# Proteins of small and large extracellular vesicles in human urine from glioblastoma patients and healthy donors [1-156 of 312]

Urine from people with IDH-wildtype glioblastoma and from healthy donors was separated by differential centrifugation. Large extracellular vesicles were pelleted at 17,000 g, together with additional vesicles released from the low-speed pellet by a reducing treatment that frees them from uromodulin networks, and small vesicles were then pelleted at 100,000 g. Vesicle proteins were measured by label-free data-independent mass spectrometry. Urinary vesicles come mostly from kidney and urinary-tract epithelia, so any material from a brain tumour would make up only a small part of what is captured.

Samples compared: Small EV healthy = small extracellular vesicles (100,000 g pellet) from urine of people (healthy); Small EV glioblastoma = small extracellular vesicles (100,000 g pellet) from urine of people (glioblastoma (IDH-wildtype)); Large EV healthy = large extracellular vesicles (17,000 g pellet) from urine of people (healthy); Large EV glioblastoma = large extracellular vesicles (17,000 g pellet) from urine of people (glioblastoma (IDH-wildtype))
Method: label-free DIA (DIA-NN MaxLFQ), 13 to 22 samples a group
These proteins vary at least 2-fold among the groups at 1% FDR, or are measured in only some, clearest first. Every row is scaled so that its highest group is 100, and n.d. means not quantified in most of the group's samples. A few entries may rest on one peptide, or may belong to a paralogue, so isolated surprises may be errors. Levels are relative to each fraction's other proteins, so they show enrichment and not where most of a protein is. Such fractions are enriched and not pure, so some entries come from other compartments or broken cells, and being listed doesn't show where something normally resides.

Syntenin-1 (SDCBP) [O00560]: Small EV healthy = 100, Small EV glioblastoma = 67, Large EV healthy = 7, Large EV glioblastoma = 4; IST1 homolog (IST1) [P53990]: Small EV healthy = 100, Small EV glioblastoma = 35, Large EV healthy = 10, Large EV glioblastoma = 5; Calpain-7 (CAPN7) [Q9Y6W3]: Small EV healthy = 100, Small EV glioblastoma = 56, Large EV healthy = 12, Large EV glioblastoma = 5; Galectin-3-binding protein (LGALS3BP) [Q08380]: Small EV healthy = 100, Small EV glioblastoma = 80, Large EV healthy = 3, Large EV glioblastoma = 4; Vacuolar protein sorting-associated protein 4A (VPS4A) [Q9UN37]: Small EV healthy = 100, Small EV glioblastoma = 40, Large EV healthy = 11, Large EV glioblastoma = 7; Charged multivesicular body protein 5 (CHMP5) [Q9NZZ3]: Small EV healthy = 100, Small EV glioblastoma = 46, Large EV healthy = 9, Large EV glioblastoma = 5; G-protein coupled receptor family C group 5 member B (GPRC5B) [Q9NZH0]: Small EV healthy = 100, Small EV glioblastoma = 71, Large EV healthy = 14, Large EV glioblastoma = 6; Charged multivesicular body protein 2b (CHMP2B) [Q9UQN3]: Small EV healthy = 100, Small EV glioblastoma = 49, Large EV healthy = 14, Large EV glioblastoma = 7; Choline transporter-like protein 2 (SLC44A2) [Q8IWA5]: Small EV healthy = 100, Small EV glioblastoma = 64, Large EV healthy = 14, Large EV glioblastoma = 7; Ubiquitin-conjugating enzyme E2 variant 3 (UEVLD) [Q8IX04]: Small EV healthy = 100, Small EV glioblastoma = 50, Large EV healthy = 13, Large EV glioblastoma = 7.
DBH-like monooxygenase protein 1 (MOXD1) [Q6UVY6]: Small EV healthy = 100, Small EV glioblastoma = 62, Large EV healthy = 7, Large EV glioblastoma = n.d.; CD63 antigen (CD63) [P08962]: Small EV healthy = 100, Small EV glioblastoma = 76, Large EV healthy = 7, Large EV glioblastoma = 8; Solute carrier family 2, facilitated glucose transporter member 5 (SLC2A5) [P22732]: Small EV healthy = 100, Small EV glioblastoma = 52, Large EV healthy = 9, Large EV glioblastoma = 5; Charged multivesicular body protein 4b (CHMP4B) [Q9H444]: Small EV healthy = 100, Small EV glioblastoma = 45, Large EV healthy = 22, Large EV glioblastoma = 13; Vacuolar protein sorting-associated protein 28 homolog (VPS28) [Q9UK41]: Small EV healthy = 100, Small EV glioblastoma = 60, Large EV healthy = 21, Large EV glioblastoma = 9; Vacuolar protein sorting-associated protein VTA1 homolog (VTA1) [Q9NP79]: Small EV healthy = 100, Small EV glioblastoma = 36, Large EV healthy = 10, Large EV glioblastoma = n.d.; Programmed cell death 6-interacting protein (PDCD6IP) [Q8WUM4]: Small EV healthy = 100, Small EV glioblastoma = 75, Large EV healthy = 25, Large EV glioblastoma = 18; Multivesicular body subunit 12A (MVB12A) [Q96EY5]: Small EV healthy = 100, Small EV glioblastoma = 64, Large EV healthy = 19, Large EV glioblastoma = 10; Vacuolar protein sorting-associated protein 4B (VPS4B) [O75351]: Small EV healthy = 100, Small EV glioblastoma = 42, Large EV healthy = 13, Large EV glioblastoma = 7; Epidermal growth factor receptor kinase substrate 8 (EPS8) [Q12929]: Small EV healthy = 100, Small EV glioblastoma = 51, Large EV healthy = 22, Large EV glioblastoma = 10.
Podocalyxin (PODXL) [O00592]: Small EV healthy = 95, Small EV glioblastoma = 100, Large EV healthy = 26, Large EV glioblastoma = 11; Tumor susceptibility gene 101 protein (TSG101) [Q99816]: Small EV healthy = 100, Small EV glioblastoma = 64, Large EV healthy = 26, Large EV glioblastoma = 16; Thy-1 membrane glycoprotein (THY1) [P04216]: Small EV healthy = 100, Small EV glioblastoma = 51, Large EV healthy = 25, Large EV glioblastoma = 8; CD2-associated protein (CD2AP) [Q9Y5K6]: Small EV healthy = 100, Small EV glioblastoma = 80, Large EV healthy = 21, Large EV glioblastoma = 18; Collagen alpha-1(I) chain (COL1A1) [P02452]: Small EV healthy = 4, Small EV glioblastoma = 9, Large EV healthy = 42, Large EV glioblastoma = 100; Protein lifeguard 3 (TMBIM1) [Q969X1]: Small EV healthy = 100, Small EV glioblastoma = 71, Large EV healthy = 11, Large EV glioblastoma = n.d.; Ras-related protein R-Ras (RRAS) [P10301]: Small EV healthy = 100, Small EV glioblastoma = 71, Large EV healthy = 18, Large EV glioblastoma = 13; Serine incorporator 1 (SERINC1) [Q9NRX5]: Small EV healthy = 100, Small EV glioblastoma = 78, Large EV healthy = 5, Large EV glioblastoma = n.d.; Ubiquitin-ribosomal protein eS31 fusion protein (RPS27A) [P62979]: Small EV healthy = 100, Small EV glioblastoma = 65, Large EV healthy = 33, Large EV glioblastoma = 23; BRO1 domain-containing protein BROX (BROX) [Q5VW32]: Small EV healthy = 100, Small EV glioblastoma = 45, Large EV healthy = 12, Large EV glioblastoma = 9.
BAR/IMD domain-containing adapter protein 2 (BAIAP2) [Q9UQB8]: Small EV healthy = 100, Small EV glioblastoma = 81, Large EV healthy = 26, Large EV glioblastoma = 21; Prothymosin alpha (PTMA) [P06454]: Small EV healthy = 6, Small EV glioblastoma = 9, Large EV healthy = 50, Large EV glioblastoma = 100; Ras-related protein Rab-14 (RAB14) [P61106]: Small EV healthy = 96, Small EV glioblastoma = 100, Large EV healthy = 28, Large EV glioblastoma = 20; Annexin A11 (ANXA11) [P50995]: Small EV healthy = 100, Small EV glioblastoma = 60, Large EV healthy = 29, Large EV glioblastoma = 14; Receptor-type tyrosine-protein phosphatase eta (PTPRJ) [Q12913]: Small EV healthy = 100, Small EV glioblastoma = 79, Large EV healthy = 26, Large EV glioblastoma = 23; Collagen alpha-1(IV) chain (COL4A1) [P02462]: Small EV healthy = 8, Small EV glioblastoma = 13, Large EV healthy = 100, Large EV glioblastoma = 94; Ras-related protein Rab-7a (RAB7A) [P51149]: Small EV healthy = 100, Small EV glioblastoma = 83, Large EV healthy = 32, Large EV glioblastoma = 26; Secretogranin-1 (CHGB) [P05060]: Small EV healthy = 5, Small EV glioblastoma = 4, Large EV healthy = 100, Large EV glioblastoma = 70; Lysosomal protective protein (CTSA) [P10619]: Small EV healthy = 84, Small EV glioblastoma = 100, Large EV healthy = 12, Large EV glioblastoma = 18; NUAK family SNF1-like kinase 1 (NUAK1) [O60285]: Small EV healthy = 3, Small EV glioblastoma = 2, Large EV healthy = 100, Large EV glioblastoma = n.d..
Charged multivesicular body protein 1b (CHMP1B) [Q7LBR1]: Small EV healthy = 100, Small EV glioblastoma = 70, Large EV healthy = 23, Large EV glioblastoma = 17; Neurosecretory protein VGF (VGF) [O15240]: Small EV healthy = 3, Small EV glioblastoma = 5, Large EV healthy = 24, Large EV glioblastoma = 100; Plasma membrane ascorbate-dependent reductase CYBRD1 (CYBRD1) [Q53TN4]: Small EV healthy = 100, Small EV glioblastoma = 65, Large EV healthy = 15, Large EV glioblastoma = 12; Afamin (AFM) [P43652]: Small EV healthy = 4, Small EV glioblastoma = 16, Large EV healthy = 9, Large EV glioblastoma = 100; Integrin alpha-V (ITGAV) [P06756]: Small EV healthy = 100, Small EV glioblastoma = 100, Large EV healthy = 21, Large EV glioblastoma = 22; Leukocyte-associated immunoglobulin-like receptor 1 (LAIR1) [Q6GTX8]: Small EV healthy = 7, Small EV glioblastoma = 4, Large EV healthy = 100, Large EV glioblastoma = 32; Small VCP/p97-interacting protein (SVIP) [Q8NHG7]: Small EV healthy = 100, Small EV glioblastoma = 60, Large EV healthy = 23, Large EV glioblastoma = 15; Charged multivesicular body protein 4a (CHMP4A) [Q9BY43]: Small EV healthy = 100, Small EV glioblastoma = 62, Large EV healthy = 28, Large EV glioblastoma = 20; Carboxypeptidase M (CPM) [P14384]: Small EV healthy = 100, Small EV glioblastoma = 65, Large EV healthy = 26, Large EV glioblastoma = 21; Dynamin-1-like protein (DNM1L) [O00429]: Small EV healthy = 7, Small EV glioblastoma = 13, Large EV healthy = 28, Large EV glioblastoma = 100.
Histone H1.5 (H1-5) [P16401]: Small EV healthy = 9, Small EV glioblastoma = 21, Large EV healthy = 100, Large EV glioblastoma = 91; Integral membrane protein 2B (ITM2B) [Q9Y287]: Small EV healthy = 100, Small EV glioblastoma = 85, Large EV healthy = 18, Large EV glioblastoma = 20; Endothelial differentiation-related factor 1 (EDF1) [O60869]: Small EV healthy = 4, Small EV glioblastoma = 3, Large EV healthy = n.d., Large EV glioblastoma = 100; Large ribosomal subunit protein uL23 (RPL23A) [P62750]: Small EV healthy = 7, Small EV glioblastoma = 21, Large EV healthy = 73, Large EV glioblastoma = 100; Regulator of microtubule dynamics protein 3 (RMDN3) [Q96TC7]: Small EV healthy = 5, Small EV glioblastoma = 6, Large EV healthy = 100, Large EV glioblastoma = 46; Actin, aortic smooth muscle (ACTA2) [P62736]: Small EV healthy = 2, Small EV glioblastoma = 3, Large EV healthy = 100, Large EV glioblastoma = 100; PepCal: Small EV healthy = 10, Small EV glioblastoma = 12, Large EV healthy = 51, Large EV glioblastoma = 100; Immunoglobulin heavy constant alpha 1 (IGHA1) [P01876]: Small EV healthy = 100, Small EV glioblastoma = 53, Large EV healthy = 16, Large EV glioblastoma = 8; Lumican (LUM) [P51884]: Small EV healthy = 6, Small EV glioblastoma = 6, Large EV healthy = 100, Large EV glioblastoma = 17; Coiled-coil and C2 domain-containing protein 1A (CC2D1A) [Q6P1N0]: Small EV healthy = 100, Small EV glioblastoma = 54, Large EV healthy = 18, Large EV glioblastoma = 20.
Histone H2B type 1-C/E/F/G/I (H2BC4) [P62807]: Small EV healthy = 4, Small EV glioblastoma = 6, Large EV healthy = 10, Large EV glioblastoma = 100; Probable E3 ubiquitin-protein ligase HERC1 (HERC1) [Q15751]: Small EV healthy = 3, Small EV glioblastoma = 3, Large EV healthy = 56, Large EV glioblastoma = 100; Guanine nucleotide-binding protein G(I)/G(S)/G(T) subunit beta-1 (GNB1) [P62873]: Small EV healthy = 100, Small EV glioblastoma = 63, Large EV healthy = 35, Large EV glioblastoma = 25; Integrin alpha-7 (ITGA7) [Q13683]: Small EV healthy = 4, Small EV glioblastoma = 7, Large EV healthy = 94, Large EV glioblastoma = 100; Cytochrome c oxidase subunit 2 (MT-CO2) [P00403]: Small EV healthy = 5, Small EV glioblastoma = 13, Large EV healthy = 29, Large EV glioblastoma = 100; OTU domain-containing protein 7B (OTUD7B) [Q6GQQ9]: Small EV healthy = 4, Small EV glioblastoma = 2, Large EV healthy = 16, Large EV glioblastoma = 100; Thioredoxin domain-containing protein 9 (TXNDC9) [O14530]: Small EV healthy = n.d., Small EV glioblastoma = 5, Large EV healthy = 100, Large EV glioblastoma = n.d.; Ras-related protein Rab-8B (RAB8B) [Q92930]: Small EV healthy = 100, Small EV glioblastoma = 77, Large EV healthy = 38, Large EV glioblastoma = 21; Phospholipid scramblase 4 (PLSCR4) [Q9NRQ2]: Small EV healthy = 100, Small EV glioblastoma = 71, Large EV healthy = 24, Large EV glioblastoma = n.d.; SH3 and PX domain-containing protein 2A (SH3PXD2A) [Q5TCZ1]: Small EV healthy = 9, Small EV glioblastoma = 12, Large EV healthy = 100, Large EV glioblastoma = 54.
Syntaxin-7 (STX7) [O15400]: Small EV healthy = 100, Small EV glioblastoma = 94, Large EV healthy = 25, Large EV glioblastoma = 25; Polymeric immunoglobulin receptor (PIGR) [P01833]: Small EV healthy = 100, Small EV glioblastoma = 48, Large EV healthy = 11, Large EV glioblastoma = 6; Sorcin (SRI) [P30626]: Small EV healthy = 100, Small EV glioblastoma = 58, Large EV healthy = 31, Large EV glioblastoma = 15; Unconventional myosin-XIX (MYO19) [Q96H55]: Small EV healthy = 17, Small EV glioblastoma = 11, Large EV healthy = 100, Large EV glioblastoma = 33; Histone-lysine N-methyltransferase SETD2 (SETD2) [Q9BYW2]: Small EV healthy = 6, Small EV glioblastoma = 9, Large EV healthy = 60, Large EV glioblastoma = 100; CD9 antigen (CD9) [P21926]: Small EV healthy = 100, Small EV glioblastoma = 84, Large EV healthy = 25, Large EV glioblastoma = 12; Fibrillin-1 (FBN1) [P35555]: Small EV healthy = 8, Small EV glioblastoma = 8, Large EV healthy = 100, Large EV glioblastoma = 28; Flotillin-2 (FLOT2) [Q14254]: Small EV healthy = 100, Small EV glioblastoma = 88, Large EV healthy = 38, Large EV glioblastoma = 32; Peflin (PEF1) [Q9UBV8]: Small EV healthy = 100, Small EV glioblastoma = 55, Large EV healthy = 30, Large EV glioblastoma = 14; Cytochrome b-c1 complex subunit 2, mitochondrial (UQCRC2) [P22695]: Small EV healthy = 6, Small EV glioblastoma = 20, Large EV healthy = 25, Large EV glioblastoma = 100.
Spastin (SPAST) [Q9UBP0]: Small EV healthy = 100, Small EV glioblastoma = 36, Large EV healthy = n.d., Large EV glioblastoma = n.d.; Stomatin (STOM) [P27105]: Small EV healthy = 100, Small EV glioblastoma = 94, Large EV healthy = 39, Large EV glioblastoma = 28; Basal cell adhesion molecule (BCAM) [P50895]: Small EV healthy = 98, Small EV glioblastoma = 100, Large EV healthy = 21, Large EV glioblastoma = 23; Vacuolar protein sorting-associated protein 37B (VPS37B) [Q9H9H4]: Small EV healthy = 100, Small EV glioblastoma = 64, Large EV healthy = 29, Large EV glioblastoma = 17; Latent-transforming growth factor beta-binding protein 4 (LTBP4) [Q8N2S1]: Small EV healthy = n.d., Small EV glioblastoma = 5, Large EV healthy = 100, Large EV glioblastoma = 80; Arginine/serine-rich protein PNISR (PNISR) [Q8TF01]: Small EV healthy = 4, Small EV glioblastoma = 4, Large EV healthy = 22, Large EV glioblastoma = 100; Copine-8 (CPNE8) [Q86YQ8]: Small EV healthy = 100, Small EV glioblastoma = 48, Large EV healthy = 15, Large EV glioblastoma = n.d.; Myristoylated alanine-rich C-kinase substrate (MARCKS) [P29966]: Small EV healthy = 100, Small EV glioblastoma = 56, Large EV healthy = 51, Large EV glioblastoma = 23; Beta-galactosidase (GLB1) [P16278]: Small EV healthy = 78, Small EV glioblastoma = 100, Large EV healthy = 17, Large EV glioblastoma = 23; Calcium-binding protein 39 (CAB39) [Q9Y376]: Small EV healthy = 100, Small EV glioblastoma = 59, Large EV healthy = 47, Large EV glioblastoma = 26.
Copine-3 (CPNE3) [O75131]: Small EV healthy = 100, Small EV glioblastoma = 57, Large EV healthy = 39, Large EV glioblastoma = 24; Vigilin (HDLBP) [Q00341]: Small EV healthy = 18, Small EV glioblastoma = 19, Large EV healthy = 77, Large EV glioblastoma = 100; Monofunctional C1-tetrahydrofolate synthase, mitochondrial (MTHFD1L) [Q6UB35]: Small EV healthy = 18, Small EV glioblastoma = 16, Large EV healthy = 76, Large EV glioblastoma = 100; Guanine nucleotide-binding protein G(I)/G(S)/G(O) subunit gamma-7 (GNG7) [O60262]: Small EV healthy = 100, Small EV glioblastoma = 60, Large EV healthy = 39, Large EV glioblastoma = 20; Arf-GAP with GTPase, ANK repeat and PH domain-containing protein 3 (AGAP3) [Q96P47]: Small EV healthy = n.d., Small EV glioblastoma = 3, Large EV healthy = 100, Large EV glioblastoma = n.d.; Guanine nucleotide-binding protein G(I)/G(S)/G(O) subunit gamma-12 (GNG12) [Q9UBI6]: Small EV healthy = 100, Small EV glioblastoma = 69, Large EV healthy = 32, Large EV glioblastoma = 22; Keratin, type I cytoskeletal 19 (KRT19) [P08727]: Small EV healthy = 10, Small EV glioblastoma = 71, Large EV healthy = 11, Large EV glioblastoma = 100; Keratin, type I cytoskeletal 9 (KRT9) [P35527]: Small EV healthy = 11, Small EV glioblastoma = 12, Large EV healthy = 53, Large EV glioblastoma = 100; Small ribosomal subunit protein uS5 (RPS2) [P15880]: Small EV healthy = 12, Small EV glioblastoma = 36, Large EV healthy = 41, Large EV glioblastoma = 100; EH domain-containing protein 1 (EHD1) [Q9H4M9]: Small EV healthy = 100, Small EV glioblastoma = 75, Large EV healthy = 27, Large EV glioblastoma = 29.
Olfactomedin-4 (OLFM4) [Q6UX06]: Small EV healthy = 97, Small EV glioblastoma = 100, Large EV healthy = 12, Large EV glioblastoma = 12; V-type proton ATPase 16 kDa proteolipid subunit c (ATP6V0C) [P27449]: Small EV healthy = 16, Small EV glioblastoma = 16, Large EV healthy = 100, Large EV glioblastoma = 41; Tetraspanin-8 (TSPAN8) [P19075]: Small EV healthy = 100, Small EV glioblastoma = 70, Large EV healthy = 21, Large EV glioblastoma = 20; Guanine nucleotide-binding protein G(I)/G(S)/G(T) subunit beta-2 (GNB2) [P62879]: Small EV healthy = 100, Small EV glioblastoma = 57, Large EV healthy = 43, Large EV glioblastoma = 28; Annexin A7 (ANXA7) [P20073]: Small EV healthy = 100, Small EV glioblastoma = 71, Large EV healthy = 45, Large EV glioblastoma = 28; Transient receptor potential cation channel subfamily M member 2 (TRPM2) [O94759]: Small EV healthy = 8, Small EV glioblastoma = 10, Large EV healthy = 100, Large EV glioblastoma = 34; STAM-binding protein (STAMBP) [O95630]: Small EV healthy = 100, Small EV glioblastoma = 54, Large EV healthy = 27, Large EV glioblastoma = n.d.; Large ribosomal subunit protein eL28 (RPL28) [P46779]: Small EV healthy = 11, Small EV glioblastoma = 46, Large EV healthy = 68, Large EV glioblastoma = 100; Collagen alpha-1(III) chain (COL3A1) [P02461]: Small EV healthy = 9, Small EV glioblastoma = 9, Large EV healthy = 48, Large EV glioblastoma = 100; Carbonic anhydrase 4 (CA4) [P22748]: Small EV healthy = 100, Small EV glioblastoma = 94, Large EV healthy = 38, Large EV glioblastoma = 30.
THO complex subunit 2 (THOC2) [Q8NI27]: Small EV healthy = 12, Small EV glioblastoma = 13, Large EV healthy = 47, Large EV glioblastoma = 100; Protein kinase C and casein kinase substrate in neurons protein 3 (PACSIN3) [Q9UKS6]: Small EV healthy = 100, Small EV glioblastoma = 62, Large EV healthy = 11, Large EV glioblastoma = n.d.; Glycolipid transfer protein (GLTP) [Q9NZD2]: Small EV healthy = 100, Small EV glioblastoma = 70, Large EV healthy = 59, Large EV glioblastoma = 28; Rab GDP dissociation inhibitor beta (GDI2) [P50395]: Small EV healthy = 100, Small EV glioblastoma = 67, Large EV healthy = 48, Large EV glioblastoma = 27; Grancalcin (GCA) [P28676]: Small EV healthy = 100, Small EV glioblastoma = 46, Large EV healthy = 32, Large EV glioblastoma = 14; Tetratricopeptide repeat protein 21B (TTC21B) [Q7Z4L5]: Small EV healthy = n.d., Small EV glioblastoma = 13, Large EV healthy = 100, Large EV glioblastoma = 98; Collagen alpha-1(XII) chain (COL12A1) [Q99715]: Small EV healthy = 11, Small EV glioblastoma = 9, Large EV healthy = 62, Large EV glioblastoma = 100; Flotillin-1 (FLOT1) [O75955]: Small EV healthy = 100, Small EV glioblastoma = 77, Large EV healthy = 39, Large EV glioblastoma = 33; Semaphorin-5A (SEMA5A) [Q13591]: Small EV healthy = 100, Small EV glioblastoma = 92, Large EV healthy = 13, Large EV glioblastoma = n.d.; Arrestin domain-containing protein 1 (ARRDC1) [Q8N5I2]: Small EV healthy = 100, Small EV glioblastoma = 70, Large EV healthy = 32, Large EV glioblastoma = 28.
Calsyntenin-1 (CLSTN1) [O94985]: Small EV healthy = 14, Small EV glioblastoma = 22, Large EV healthy = n.d., Large EV glioblastoma = 100; Large ribosomal subunit protein eL32 (RPL32) [P62910]: Small EV healthy = 12, Small EV glioblastoma = 15, Large EV healthy = n.d., Large EV glioblastoma = 100; CD99 antigen-like protein 2 (CD99L2) [Q8TCZ2]: Small EV healthy = 8, Small EV glioblastoma = 11, Large EV healthy = 100, Large EV glioblastoma = n.d.; Alpha-1-acid glycoprotein 1 (ORM1) [P02763]: Small EV healthy = 10, Small EV glioblastoma = 53, Large EV healthy = 25, Large EV glioblastoma = 100; Trifunctional enzyme subunit alpha, mitochondrial (HADHA) [P40939]: Small EV healthy = 11, Small EV glioblastoma = 34, Large EV healthy = 52, Large EV glioblastoma = 100; Apolipoprotein C-III (APOC3) [P02656]: Small EV healthy = 8, Small EV glioblastoma = 31, Large EV healthy = 27, Large EV glioblastoma = 100; Cholinesterase (BCHE) [P06276]: Small EV healthy = 27, Small EV glioblastoma = 100, Large EV healthy = n.d., Large EV glioblastoma = n.d.; Tyrosine-protein kinase Lyn (LYN) [P07948]: Small EV healthy = 100, Small EV glioblastoma = 68, Large EV healthy = 32, Large EV glioblastoma = 24; Junction plakoglobin (JUP) [P14923]: Small EV healthy = 15, Small EV glioblastoma = 35, Large EV healthy = 46, Large EV glioblastoma = 100; Rho GTPase-activating protein 35 (ARHGAP35) [Q9NRY4]: Small EV healthy = 16, Small EV glioblastoma = 22, Large EV healthy = 33, Large EV glioblastoma = 100.
Ras-related protein Rab-5C (RAB5C) [P51148]: Small EV healthy = 100, Small EV glioblastoma = 83, Large EV healthy = 40, Large EV glioblastoma = 36; Keratin, type I cytoskeletal 10 (KRT10) [P13645]: Small EV healthy = 20, Small EV glioblastoma = 16, Large EV healthy = 100, Large EV glioblastoma = 93; RNA exonuclease 1 homolog (REXO1) [Q8N1G1]: Small EV healthy = 8, Small EV glioblastoma = 12, Large EV healthy = 68, Large EV glioblastoma = 100; Collagen alpha-2(I) chain (COL1A2) [P08123]: Small EV healthy = 13, Small EV glioblastoma = 14, Large EV healthy = 61, Large EV glioblastoma = 100; Tryptophan--tRNA ligase, cytoplasmic (WARS1) [P23381]: Small EV healthy = 18, Small EV glioblastoma = 20, Large EV healthy = 36, Large EV glioblastoma = 100; Ras-related protein Rab-5A (RAB5A) [P20339]: Small EV healthy = 100, Small EV glioblastoma = 79, Large EV healthy = 34, Large EV glioblastoma = 34; Ubiquitin-like protein 3 (UBL3) [O95164]: Small EV healthy = 100, Small EV glioblastoma = 80, Large EV healthy = 26, Large EV glioblastoma = 36; Large ribosomal subunit protein eL18 (RPL18) [Q07020]: Small EV healthy = 21, Small EV glioblastoma = 100, Large EV healthy = 38, Large EV glioblastoma = 72; Growth factor receptor-bound protein 2 (GRB2) [P62993]: Small EV healthy = 100, Small EV glioblastoma = 74, Large EV healthy = 31, Large EV glioblastoma = 31; Sorting nexin-18 (SNX18) [Q96RF0]: Small EV healthy = 100, Small EV glioblastoma = 83, Large EV healthy = 38, Large EV glioblastoma = 27.
Immunoglobulin J chain (JCHAIN) [P01591]: Small EV healthy = 100, Small EV glioblastoma = 47, Large EV healthy = 16, Large EV glioblastoma = 18; Protein S100-A9 (S100A9) [P06702]: Small EV healthy = 50, Small EV glioblastoma = 12, Large EV healthy = 100, Large EV glioblastoma = 20; Protein S100-A8 (S100A8) [P05109]: Small EV healthy = 37, Small EV glioblastoma = 13, Large EV healthy = 100, Large EV glioblastoma = 31; Na(+)/H(+) exchange regulatory cofactor NHE-RF2 (NHERF2) [Q15599]: Small EV healthy = 100, Small EV glioblastoma = 91, Large EV healthy = 41, Large EV glioblastoma = 34; Cytoskeleton-associated protein 4 (CKAP4) [Q07065]: Small EV healthy = 13, Small EV glioblastoma = 24, Large EV healthy = 100, Large EV glioblastoma = 58; Phosphatidylinositol-3-phosphate phosphatase MTMR1 (MTMR1) [Q13613]: Small EV healthy = 9, Small EV glioblastoma = 10, Large EV healthy = 100, Large EV glioblastoma = 45; Dedicator of cytokinesis protein 7 (DOCK7) [Q96N67]: Small EV healthy = 29, Small EV glioblastoma = 17, Large EV healthy = 71, Large EV glioblastoma = 100; Dipeptidyl peptidase 4 (DPP4) [P27487]: Small EV healthy = 100, Small EV glioblastoma = 48, Large EV healthy = 25, Large EV glioblastoma = 25; ADP-ribosylation factor-like protein 15 (ARL15) [Q9NXU5]: Small EV healthy = 100, Small EV glioblastoma = 73, Large EV healthy = 36, Large EV glioblastoma = 33; Complement component C7 (C7) [P10643]: Small EV healthy = 12, Small EV glioblastoma = 22, Large EV healthy = 100, Large EV glioblastoma = 38.
CD44 antigen (CD44) [P16070]: Small EV healthy = 17, Small EV glioblastoma = 14, Large EV healthy = 87, Large EV glioblastoma = 100; Brain acid soluble protein 1 (BASP1) [P80723]: Small EV healthy = 100, Small EV glioblastoma = 50, Large EV healthy = 47, Large EV glioblastoma = 25; Ras-related protein Ral-A (RALA) [P11233]: Small EV healthy = 100, Small EV glioblastoma = 63, Large EV healthy = 37, Large EV glioblastoma = 24; Cell adhesion molecule CEACAM8 (CEACAM8) [P31997]: Small EV healthy = 18, Small EV glioblastoma = n.d., Large EV healthy = 100, Large EV glioblastoma = n.d.; ADP-ribosylation factor 4 (ARF4) [P18085]: Small EV healthy = 100, Small EV glioblastoma = 80, Large EV healthy = 62, Large EV glioblastoma = 34; Cystatin-C (CST3) [P01034]: Small EV healthy = 18, Small EV glioblastoma = 19, Large EV healthy = 100, Large EV glioblastoma = 50.

Syntenin-1, CD63, TSG101, PDCD6IP (ALIX) and many ESCRT-III and VPS4 components are highest in the small-vesicle pellets, which fits their role in building vesicles inside multivesicular bodies. Reticulon-4 and collagen alpha-1(I) are instead highest in the large-vesicle pellets, and the kidney podocyte protein podocalyxin is prominent in small vesicles. Patients and controls may differ in age, medication and other factors besides the tumour, so differences between them should not be read as tumour-derived alone.